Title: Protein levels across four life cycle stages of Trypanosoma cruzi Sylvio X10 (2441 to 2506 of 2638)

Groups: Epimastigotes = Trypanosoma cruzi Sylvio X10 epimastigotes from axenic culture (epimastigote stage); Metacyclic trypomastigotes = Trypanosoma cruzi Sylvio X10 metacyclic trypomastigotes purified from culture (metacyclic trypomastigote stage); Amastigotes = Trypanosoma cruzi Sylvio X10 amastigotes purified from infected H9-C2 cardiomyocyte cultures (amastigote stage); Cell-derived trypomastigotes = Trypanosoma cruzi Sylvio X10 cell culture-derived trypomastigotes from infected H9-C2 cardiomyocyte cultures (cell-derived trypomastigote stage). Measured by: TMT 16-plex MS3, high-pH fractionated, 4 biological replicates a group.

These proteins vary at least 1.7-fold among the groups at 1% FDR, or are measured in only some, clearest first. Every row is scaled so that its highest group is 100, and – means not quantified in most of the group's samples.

Gene	Description	Epimastigotes	Metacyclic trypomastigotes	Amastigotes	Cell-derived trypomastigotes
TCDM_04359	Uncharacterized protein	100	77	58	49
C3747_192g40	Serine/threonine-protein phosphatase	57	100	96	83
ECC02_000697	Succinate dehydrogenase subunit	49	100	63	50
C4B63_42g193	Putative ama1 protein	51	100	70	88
C4B63_59g118	ribose-phosphate diphosphokinase	48	100	80	76
C4B63_21g106	FLA1-binding protein	48	100	82	92
C4B63_31g169	VWFA domain-containing protein	100	100	51	64
C4B63_90g55	Putative TPR-repeat protein	100	52	50	56
C3747_28g90	Putative heat shock 70 kDa protein, mitochondrial	100	62	64	56
TCDM_04489	Uncharacterized protein	69	100	46	66
C4B63_42g269	Putative retrotransposon hot spot protein (RHS,)	80	99	100	43
C4B63_242g1	Zinc finger LSD1-type domain-containing protein	46	73	100	64
C4B63_24g190	Importin N-terminal domain-containing protein	60	94	100	56
TCDM_05404	Uncharacterized protein	100	58	51	60
Tc00.1047053510655.30	RNA helicase	100	58	87	90
C4B63_25g324	C2H2-type domain-containing protein	75	83	100	49
TCDM_04169	Prokaryotic-type class I peptide chain release factors domain-containing protein	100	70	51	55
C3747_98g95	Putative ATP-dependent zinc metallopeptidase	47	84	100	98
C3747_105g771c	Putative 40S ribosomal protein S33	100	66	42	87
ECC02_003611	MP44	78	63	48	100
C4B63_26g146	Putative retrotransposon hot spot (RHS) protein	82	100	71	55
TCDM_08628	Serine/threonine protein phosphatase	63	52	100	86
C4B63_18g171	Putative ATP synthase, epsilon chain	63	100	88	53
LSM8	U6 snRNA-associated Sm-like protein LSm8	95	70	100	42
TCDM_00417	Pyruvate kinase	55	100	53	74
Tc00.1047053509683.70	Outer arm dynein-like, putative	48	100	45	63
TCDM_06989	U-box domain-containing protein	55	98	58	100
MOQ_000029	Uncharacterized protein	100	54	92	50
Tc00.1047053507053.140	Uncharacterized protein	78	100	80	52
TCDM_03179	TATA-binding protein interacting (TIP20) domain-containing protein	100	65	60	51
Tc00.1047053506977.90	Proteasome regulatory non-ATPase subunit 5, putative	55	89	98	100
TCDM_05804	Intergrin alpha chain protein	93	57	100	88
TCDM_03716	Uncharacterized protein	46	100	64	94
C4B63_8g2656c	Putative 10 kDa heat shock protein	91	48	100	64
Tc00.1047053504105.190	Gamma-soluble NSF attachment protein	69	100	66	52
TCDM_02308	UDP-galactopyranose mutase	73	100	55	63
ECC02_012267	Glyceraldehyde 3-phosphate dehydrogenase NAD(P) binding domain-containing protein	66	100	44	55
C4B63_78g25	Nucleoplasmin-like domain-containing protein	72	44	100	70
Tc00.1047053509157.60	1-acyl-sn-glycerol-3-phosphate acyltransferase, putative	100	77	50	52
Tc00.1047053506945.30	CAS/CSE/importin domain protein, putative	57	77	100	81
C4B63_38g74	Elongin-C	100	44	50	62
TCDM_02883	PSP1 C-terminal domain-containing protein	78	47	100	62
C4B63_26g206	glutamine--tRNA ligase	55	75	69	100
TCDM_00502	non-specific serine/threonine protein kinase	89	76	100	54
C3747_76g225	Macro domain-containing protein	100	86	57	50
C4B63_38g53	Plasma membrane ATPase	94	100	88	56
C4B63_41g136	SAC3/GANP/THP3 conserved domain-containing protein	52	97	100	47
C4B63_483g4	Putative retrotransposon hot spot (RHS) protein	49	74	100	94
C4B63_13g295	Putative pumilio/PUF RNA binding protein 6	86	60	47	100
C4B63_52g177	Putative glutathione-S-transferase/glutaredoxin	83	100	48	61
C4B63_127g61	RING-type domain-containing protein	100	97	94	56
C3747_9g373	CCAAT-binding factor domain-containing protein	100	49	49	67
C4B63_7g425	Putative cell differentiation protein	51	69	87	100
Tc00.1047053510655.40	Uncharacterized protein	53	100	85	67
C4B63_22g95	Probable Zinc-ribbon domain-containing protein	57	49	100	61
MOQ_001111	Peptidase S54 rhomboid domain-containing protein	100	78	54	47
TCDM_02885	Phosphoribosylpyrophosphate synthetase	100	74	53	66
C4B63_102g43	Hypoxanthine phosphoribosyltransferase	72	100	73	53
TCDM_00206	Pentacotripeptide-repeat region of PRORP domain-containing protein	100	52	84	70
Tc00.1047053506925.120	Eukaryotic translation initiation factor 5A	100	54	51	65
C4B63_10g303	Transmembrane 9 superfamily member	57	50	100	50
ECC02_001838	Major vault protein	72	57	74	100
TCDM_06535	Uncharacterized protein	83	75	100	49
TCDM_00753	Vps72/YL1 N-terminal domain-containing protein	76	54	100	48
TCDM_03151	Proliferating cell nuclear antigen	48	52	100	60
ECC02_007535	Guide RNA-binding protein of 21 kDa	59	64	100	55